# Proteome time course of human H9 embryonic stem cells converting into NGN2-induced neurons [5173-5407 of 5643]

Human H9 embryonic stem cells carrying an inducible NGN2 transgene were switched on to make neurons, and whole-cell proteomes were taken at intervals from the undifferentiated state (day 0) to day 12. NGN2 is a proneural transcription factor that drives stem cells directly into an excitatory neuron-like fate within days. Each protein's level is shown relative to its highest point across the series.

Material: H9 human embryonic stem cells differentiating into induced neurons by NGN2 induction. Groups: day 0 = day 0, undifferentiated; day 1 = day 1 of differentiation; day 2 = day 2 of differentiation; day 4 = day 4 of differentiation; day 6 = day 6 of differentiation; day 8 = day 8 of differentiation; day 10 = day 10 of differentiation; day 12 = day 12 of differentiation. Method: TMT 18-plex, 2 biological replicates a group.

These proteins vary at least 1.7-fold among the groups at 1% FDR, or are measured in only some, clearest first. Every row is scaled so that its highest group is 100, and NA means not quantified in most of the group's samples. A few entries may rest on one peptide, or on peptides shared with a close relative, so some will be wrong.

gene name,protein name,day 0,day 1,day 2,day 4,day 6,day 8,day 10,day 12
APBB1,Amyloid beta precursor protein binding family B member 1,65,75,71,52,72,97,100,89
OSTC,Oligosaccharyltransferase complex subunit OSTC,62,88,100,75,55,95,96,92
AP1S1,AP-1 complex subunit sigma-1A,57,73,86,100,86,93,91,87
BUD13,BUD13 homolog,100,62,48,53,61,50,52,61
ZNF460,Zinc finger protein 460,100,94,71,82,81,55,58,55
PSMG1,Proteasome assembly chaperone 1,92,100,98,84,87,59,54,69
COX18,"Cytochrome c oxidase assembly protein COX18, mitochondrial",100,82,76,65,57,72,75,62
TONSL,Tonsoku-like protein,96,100,98,72,76,72,66,53
HMGB3,High mobility group protein B3,100,81,67,60,54,84,95,65
MCUR1,Mitochondrial calcium uniporter regulator 1,57,67,71,92,100,86,86,94
MIGA2,Mitoguardin 2,55,65,80,93,91,88,90,100
TTLL5,Tubulin polyglutamylase TTLL5,100,98,69,63,61,56,56,57
NDUFA3,NADH dehydrogenase [ubiquinone] 1 alpha subcomplex subunit 3,58,54,54,69,87,83,97,100
PPM1A,Protein phosphatase 1A,62,55,53,69,80,85,99,100
SHOC2,Leucine-rich repeat protein SHOC-2,51,68,74,82,74,83,94,100
NADK,NAD kinase,100,70,85,60,58,60,65,59
RANBP10,Ran-binding protein 10,87,96,100,97,83,62,56,57
RAD51C,DNA repair protein RAD51 homolog 3,51,83,85,90,100,66,58,80
MAPKBP1,Mitogen-activated protein kinase-binding protein 1,49,64,95,85,100,88,63,82
TMED1,Transmembrane emp24 domain-containing protein 1,64,92,96,91,100,59,47,72
HSPA8,Heat shock cognate 71 kDa protein,96,100,80,63,58,74,70,68
NUCB1,Nucleobindin-1,45,82,77,78,100,78,85,66
BRAP,BRCA1-associated protein,100,71,64,62,57,56,58,55
LENG1,Leukocyte receptor cluster member 1,100,68,78,85,89,51,58,78
ADAR,Double-stranded RNA-specific adenosine deaminase,100,76,60,60,56,71,61,56
SKIL,Ski-like protein,100,95,73,48,50,68,60,61
DCAF15,DDB1- and CUL4-associated factor 15,100,77,80,54,68,78,77,72
ARL5A,ADP-ribosylation factor-like protein 5A,57,67,78,87,85,93,92,100
BTG1,Protein BTG1,53,85,74,76,83,100,95,83
DMGDH,"Dimethylglycine dehydrogenase, mitochondrial",89,100,71,55,49,85,82,81
MVK,Mevalonate kinase,57,67,100,79,71,82,88,85
SLC35A4,SLC35A4 upstream open reading frame protein,66,48,52,63,87,94,96,100
NAB1,NGFI-A-binding protein 1,57,57,72,74,84,86,100,92
SGTA,Small glutamine-rich tetratricopeptide repeat-containing protein alpha,63,63,59,57,68,100,99,98
ZNF449,Zinc finger protein 449,58,86,85,100,92,76,58,53
PARVA,Alpha-parvin,55,63,83,100,94,98,88,82
FAN1,Fanconi-associated nuclease 1,89,100,75,61,62,51,51,59
TFG,Protein TFG,56,64,76,83,86,92,100,95
CCDC25,Coiled-coil domain-containing protein 25,71,76,98,86,51,88,100,54
DGKE,Diacylglycerol kinase epsilon,56,53,56,46,64,79,86,100
AMOTL1,Angiomotin-like protein 1,43,78,65,81,100,80,77,87
LSM3,U6 snRNA-associated Sm-like protein LSm3,61,58,47,59,77,100,98,82
ERCC3,General transcription and DNA repair factor IIH helicase/translocase subunit XPB,100,67,64,75,81,48,58,71
ARL6IP4,ADP-ribosylation factor-like protein 6-interacting protein 4,100,65,74,86,81,42,53,72
XPO1,Exportin-1,100,99,93,83,91,59,57,78
FIBP,Acidic fibroblast growth factor intracellular-binding protein,96,55,86,100,97,70,74,84
MRPS18B,Small ribosomal subunit protein mS40,100,75,73,76,71,68,66,56
FPGS,"Folylpolyglutamate synthase, mitochondrial",100,87,78,74,79,83,66,54
MRPL50,Large ribosomal subunit protein mL50,100,85,75,84,90,64,57,55
NOPCHAP1,NOP protein chaperone 1,100,68,70,86,64,68,56,50
TMUB1,Transmembrane and ubiquitin-like domain-containing protein 1,100,91,87,66,52,80,70,63
PGRMC2,Membrane-associated progesterone receptor component 2,100,67,62,56,62,71,84,71
TRIM13,E3 ubiquitin-protein ligase TRIM13,62,56,61,71,79,93,100,97
RPLP2,Large ribosomal subunit protein P2,63,100,82,64,56,65,62,57
PRKCD,Protein kinase C delta type,84,86,100,78,57,60,71,67
ERO1B,ERO1-like protein beta,42,86,100,88,73,75,86,77
DROSHA,Ribonuclease 3,52,65,59,51,54,92,100,69
BICC1,Protein bicaudal C homolog 1,45,72,100,80,77,75,65,56
MRPS5,Small ribosomal subunit protein uS5m,73,62,59,58,52,100,97,61
TATDN3,Deoxyribonuclease TATDN3,55,60,67,96,90,100,96,95
L2HGDH,"L-2-hydroxyglutarate dehydrogenase, mitochondrial",87,93,100,87,71,75,63,56
FAM133A,Protein FAM133A,52,48,49,58,61,90,100,94
SATB1,DNA-binding protein SATB1,60,60,55,59,74,100,78,56
NXF1,Nuclear RNA export factor 1,100,70,64,55,67,72,66,72
FAM53C,Protein FAM53C,55,63,55,73,90,100,96,92
FEM1C,Protein fem-1 homolog C,100,76,56,46,44,58,51,57
FAM200A,Protein FAM200A,58,55,53,81,91,89,100,99
ELAPOR1,Endosome/lysosome-associated apoptosis and autophagy regulator 1,53,100,98,60,53,56,62,55
GLA,Alpha-galactosidase A,57,100,95,78,65,77,79,84
ANXA5,Annexin A5,53,80,100,80,65,67,70,54
ZNF574,Zinc finger protein 574,60,65,55,80,86,100,93,96
TBC1D2,TBC1 domain family member 2A,57,91,89,84,74,78,89,100
PPP3CA,Protein phosphatase 3 catalytic subunit alpha,100,84,73,53,53,61,58,58
SOCS6,Suppressor of cytokine signaling 6,100,68,51,56,65,38,36,42
MTSS2,Protein MTSS 2,74,82,100,78,81,48,46,58
ZNF3,Zinc finger protein 3,76,73,52,82,100,92,77,70
CHMP3,Charged multivesicular body protein 3,31,35,39,61,79,100,78,80
STXBP5,Syntaxin-binding protein 5,67,100,86,52,43,44,58,54
NXT1,NTF2-related export protein 1,100,64,55,52,63,83,82,84
MTA2,Metastasis-associated protein MTA2,55,99,79,93,100,62,58,95
DCUN1D4,DCN1-like protein 4,92,100,81,92,100,65,55,71
SDHB,"Succinate dehydrogenase [ubiquinone] iron-sulfur subunit, mitochondrial",100,66,72,82,74,59,51,52
CTC1,CST complex subunit CTC1,85,81,100,86,75,56,50,51
FBXL19,F-box/LRR-repeat protein 19,100,95,68,72,80,58,57,74
CKAP2L,Cytoskeleton-associated protein 2-like,78,100,88,56,69,65,69,73
LAMP1,Lysosome-associated membrane glycoprotein 1,56,89,92,94,100,57,71,80
TAF7,Transcription initiation factor TFIID subunit 7,100,99,63,70,68,52,63,70
SLC39A7,Zinc transporter SLC39A7,65,95,100,80,79,67,53,88
HOXD12,Homeobox protein Hox-D12,50,97,92,100,98,57,58,73
MUS81,Structure-specific endonuclease subunit MUS81,79,77,100,81,74,60,53,51
CEP128,Centrosomal protein of 128 kDa,62,87,100,61,64,58,63,60
PRDM11,"Isoform of Q9NQV5, PR domain-containing protein 11",65,73,51,72,92,100,99,96
FBXO42,F-box only protein 42,55,82,100,85,86,68,58,98
ZSWIM1,Zinc finger SWIM domain-containing protein 1,100,79,67,63,60,58,55,58
CEP170P1,Cep170-like protein,62,61,49,51,60,84,93,100
MINPP1,Multiple inositol polyphosphate phosphatase 1,51,69,73,74,100,93,90,94
C1orf198,Uncharacterized protein C1orf198,78,61,73,63,55,92,100,59
LACTB2,Endoribonuclease LACTB2,76,74,100,99,84,65,61,56
MAP3K9,Mitogen-activated protein kinase kinase kinase 9,77,59,55,58,62,71,85,100
TRIM32,E3 ubiquitin-protein ligase TRIM32,75,100,89,67,57,70,73,69
PSPH,Phosphoserine phosphatase,100,92,66,53,51,90,80,69
SPNS1,Protein spinster homolog 1,44,51,51,89,92,94,88,100
HEXD,Hexosaminidase D,51,74,79,79,79,99,95,100
PRP4K,Serine/threonine-protein kinase PRP4 homolog,100,57,57,65,79,51,67,81
GPS2,G protein pathway suppressor 2,100,74,56,67,76,66,69,70
UBE2Z,Ubiquitin-conjugating enzyme E2 Z,100,77,72,68,54,60,73,75
CREM,cAMP-responsive element modulator,67,100,81,61,55,64,53,54
MRPS18C,Small ribosomal subunit protein bS18m,66,72,64,62,57,100,89,64
LHPP,Phospholysine phosphohistidine inorganic pyrophosphate phosphatase,57,63,62,66,77,90,100,89
MAPRE1,Microtubule-associated protein RP/EB family member 1,56,63,68,70,74,89,100,96
PEA15,Astrocytic phosphoprotein PEA-15,50,57,50,48,55,100,90,84
RBMXL1,"RNA binding motif protein, X-linked-like-1",100,57,56,44,39,66,62,41
ZC3H18,Zinc finger CCCH domain-containing protein 18,100,63,65,75,76,56,58,72
DCBLD1,"Discoidin, CUB and LCCL domain-containing protein 1",100,79,74,76,60,52,55,51
ASL,Argininosuccinate lyase,53,71,75,83,72,100,95,78
NSUN4,5-cytosine rRNA methyltransferase NSUN4,100,94,99,89,89,78,72,57
ZNF644,Zinc finger protein 644,100,57,53,51,46,54,45,44
OBSL1,Obscurin-like protein 1,100,71,72,50,53,66,65,53
SRP19,Signal recognition particle 19 kDa protein,68,80,73,52,52,100,90,75
SET,Protein SET,100,93,80,70,63,56,55,56
ULK4,Serine/threonine-protein kinase ULK4,100,66,53,69,73,74,72,76
THRAP3,Thyroid hormone receptor-associated protein 3,100,57,66,70,64,56,63,60
DNAJA2,DnaJ homolog subfamily A member 2,100,74,57,62,60,57,65,72
MRPL52,Large ribosomal subunit protein mL52,100,59,50,51,52,51,52,46
HAT1,Histone acetyltransferase type B catalytic subunit,69,85,100,92,72,77,65,54
PHKB,Phosphorylase b kinase regulatory subunit beta,54,67,80,100,100,74,71,77
PLOD1,"Procollagen-lysine,2-oxoglutarate 5-dioxygenase 1",55,70,100,82,85,70,61,71
SDF4,45 kDa calcium-binding protein,100,77,79,68,57,68,72,55
PLEKHJ1,Pleckstrin homology domain-containing family J member 1,68,60,58,57,76,78,83,100
FANCG,Fanconi anemia group G protein,81,94,100,83,90,71,63,56
TMEM179,Transmembrane protein 179,45,82,75,49,61,66,71,100
KICS2,KICSTOR subunit 2,39,51,69,91,100,63,50,79
LMF2,Lipase maturation factor 2,49,77,100,79,84,78,88,89
OTUD3,OTU domain-containing protein 3,93,73,87,100,100,55,58,72
PHF20,PHD finger protein 20,100,80,57,52,57,53,54,53
GMFG,Glia maturation factor gamma,73,85,100,87,72,61,61,57
SDE2,Splicing regulator SDE2,98,100,91,68,73,64,54,74
GPR180,Integral membrane protein GPR180,55,90,84,89,90,92,83,100
GPRASP2,G-protein coupled receptor-associated sorting protein 2,72,100,62,55,68,67,67,67
SCYL1,N-terminal kinase-like protein,70,85,100,75,74,56,59,67
NKRF,NF-kappa-B-repressing factor,100,54,59,57,44,79,88,59
EPHB6,Ephrin type-B receptor 6,85,57,69,81,99,98,100,69
ART5,Ecto-ADP-ribosyltransferase 5,100,83,79,98,80,73,58,56
THOC1,THO complex subunit 1,100,56,50,55,62,50,58,64
LRP11,Low-density lipoprotein receptor-related protein 11,66,53,62,52,76,86,97,100
HIF1A,Hypoxia-inducible factor 1-alpha,100,81,68,66,56,43,44,53
KLHL18,Kelch-like protein 18,100,94,81,76,61,57,49,49
SPEN,Msx2-interacting protein,100,74,58,62,64,55,54,65
ZNF219,Zinc finger protein 219,100,57,61,61,74,96,76,84
STARD3NL,STARD3 N-terminal-like protein,56,77,79,72,79,88,98,100
PYGL,"Glycogen phosphorylase, liver form",100,95,99,74,57,87,71,63
HGH1,Protein HGH1 homolog,100,90,64,66,77,69,63,53
TYMS,Thymidylate synthase,67,48,80,79,72,86,100,73
COX19,Cytochrome c oxidase assembly protein COX19,55,67,72,90,97,99,100,87
NPRL2,GATOR1 complex protein NPRL2,64,50,54,47,50,86,100,80
MSANTD2,Myb/SANT-like DNA-binding domain-containing protein 2,59,55,69,78,100,68,70,84
PHRF1,PHD and RING finger domain-containing protein 1,100,61,51,57,55,45,52,65
CPNE8,Copine-8,71,61,71,100,78,71,59,49
ELF2,ETS-related transcription factor Elf-2,71,57,72,93,100,68,62,73
LRP3,Low-density lipoprotein receptor-related protein 3,42,54,43,50,86,85,78,100
LDAH,Lipid droplet-associated hydrolase,85,53,65,64,72,94,100,94
PTCD3,Small ribosomal subunit protein mS39,100,75,79,76,72,68,64,57
PTRHD1,Putative peptidyl-tRNA hydrolase PTRHD1,100,95,89,81,83,48,53,57
POLA2,DNA polymerase alpha subunit B,87,86,100,75,83,67,72,58
ZNF564,Zinc finger protein 564,100,68,39,75,62,60,54,66
FMC1,Protein FMC1 homolog,50,54,62,86,95,100,93,98
GFOD1,Glucose-fructose oxidoreductase domain-containing protein 1,100,78,91,76,61,56,59,68
OXA1L,Mitochondrial inner membrane protein OXA1L,100,73,62,67,66,70,70,56
KCTD3,BTB/POZ domain-containing protein KCTD3,100,81,58,56,53,49,49,44
NTAN1,Protein N-terminal asparagine amidohydrolase,53,74,97,96,100,66,67,73
LRRCC1,Leucine-rich repeat and coiled-coil domain-containing protein 1,100,83,78,71,54,65,69,54
KXD1,KxDL motif-containing protein 1,54,70,72,85,89,94,100,99
COPE,Coatomer subunit epsilon,49,89,100,87,92,79,70,80
CYB5B,Cytochrome b5 type B,55,77,89,76,81,100,99,95
MED14,Mediator of RNA polymerase II transcription subunit 14,74,59,62,98,100,54,58,81
CMAS,N-acylneuraminate cytidylyltransferase,67,72,55,63,56,79,77,100
MT-ATP8,ATP synthase F(0) complex subunit 8,52,54,56,69,75,62,76,100
SELENOF,Selenoprotein F,100,64,63,53,57,81,84,73
BTBD10,BTB/POZ domain-containing protein 10,100,82,76,66,53,64,71,68
NFATC1,"Nuclear factor of activated T-cells, cytoplasmic 1",66,81,100,64,66,62,52,41
PPP1R11,E3 ubiquitin-protein ligase PPP1R11,60,53,62,71,81,74,81,100
METTL21A,Protein N-lysine methyltransferase METTL21A,100,76,62,50,49,50,49,49
SCAF1,"Splicing factor, arginine/serine-rich 19",100,62,55,62,66,59,64,76
RELT,Tumor necrosis factor receptor superfamily member 19L,56,100,91,43,51,51,59,63
GFOD2,Glucose-fructose oxidoreductase domain-containing protein 2,74,57,51,57,66,68,88,100
KIF27,Kinesin-like protein KIF27,100,82,54,57,40,76,55,43
ZNF737,Zinc finger protein 737,76,100,57,90,89,97,92,98
ING4,Inhibitor of growth protein 4,69,53,52,59,82,99,100,91
ARPP19,cAMP-regulated phosphoprotein 19,50,84,85,76,88,75,67,100
IFT56,Intraflagellar transport protein 56,55,61,64,83,100,68,61,86
EIF3J,Eukaryotic translation initiation factor 3 subunit J,41,79,69,88,100,56,83,87
PTDSS2,Phosphatidylserine synthase 2,56,76,88,88,90,88,91,100
ZCCHC17,Zinc finger CCHC domain-containing protein 17,50,52,49,54,51,80,100,92
NUDT4B,Diphosphoinositol polyphosphate phosphohydrolase NUDT4B,100,99,57,56,55,57,55,51
NRM,Nurim,55,55,67,72,88,84,88,100
STK33,Serine/threonine-protein kinase 33,100,100,88,90,76,77,57,69
TCF20,Transcription factor 20,100,96,69,62,56,79,66,66
ZKSCAN4,Zinc finger protein with KRAB and SCAN domains 4,75,56,68,99,95,90,91,100
TLK2,Serine/threonine-protein kinase tousled-like 2,52,67,73,86,100,79,75,86
MIDN,Midnolin,100,56,49,54,64,77,70,72
EPHB1,Ephrin type-B receptor 1,79,84,100,57,56,73,62,56
ABCA7,Phospholipid-transporting ATPase ABCA7,58,72,100,76,67,57,62,66
KLHL11,Kelch-like protein 11,56,80,83,80,91,91,86,100
ATAD2B,ATPase family AAA domain-containing protein 2B,63,69,67,58,57,97,95,100
PACSIN2,Protein kinase C and casein kinase substrate in neurons protein 2,100,76,72,65,66,54,67,74
MED19,Mediator of RNA polymerase II transcription subunit 19,79,53,57,97,100,59,66,76
ACTMAP,Actin maturation protease,56,64,74,100,84,98,79,71
SRPK2,SRSF protein kinase 2,70,59,70,70,82,48,62,100
VPS54,Vacuolar protein sorting-associated protein 54,52,68,82,100,89,84,77,79
FAM168B,Myelin-associated neurite-outgrowth inhibitor,82,58,55,77,100,50,68,63
FOXO3,Forkhead box protein O3,92,59,57,94,98,89,95,100
THOC6,THO complex subunit 6,100,59,67,55,64,54,58,64
ANKRD40,Ankyrin repeat domain-containing protein 40,92,100,81,57,56,61,60,62
TPGS1,Tubulin polyglutamylase complex subunit 1,70,54,55,82,100,94,100,95
JAGN1,Protein jagunal homolog 1,55,70,87,77,88,95,93,100
CARD10,Caspase recruitment domain-containing protein 10,100,73,57,72,64,50,57,66
YPEL3,Protein yippee-like 3,49,90,100,80,61,66,72,83
TCEA2,Transcription elongation factor A protein 2,40,51,89,88,100,68,74,85
ACTG1,"Isoform of P63261, Actin, cytoplasmic 2",68,46,43,44,46,91,100,55
MRPL49,Large ribosomal subunit protein mL49,100,85,75,87,75,64,60,56
BTBD9,BTB/POZ domain-containing protein 9,53,70,62,71,80,91,100,86
NAT14,Probable N-acetyltransferase 14,75,75,100,88,88,66,43,65
H3-4,Histone H3.1t,63,60,64,50,59,100,77,85
SPA17,Sperm surface protein Sp17,79,52,100,86,89,89,75,52
SON,Protein SON,100,56,57,68,74,54,69,79
HMGN3,High mobility group nucleosome-binding domain-containing protein 3,100,78,55,57,55,82,67,72
MIER2,Mesoderm induction early response protein 2,54,100,93,81,76,62,60,66
MRPL12,Large ribosomal subunit protein bL12m,100,67,60,68,74,58,56,56
MRPS34,Small ribosomal subunit protein mS34,100,77,76,74,70,61,62,56
TMA7,Translation machinery-associated protein 7,100,84,71,77,74,63,64,57
ZBTB10,Zinc finger and BTB domain-containing protein 10,55,100,100,78,80,80,77,83
ITGB3BP,Centromere protein R,97,88,100,70,72,60,61,57
SPIN3,Spindlin-3,55,64,56,95,84,81,96,100
SWI5,DNA repair protein SWI5 homolog,100,63,62,85,96,60,60,57
COPRS,Coordinator of PRMT5 and differentiation stimulator,49,100,80,74,90,68,61,78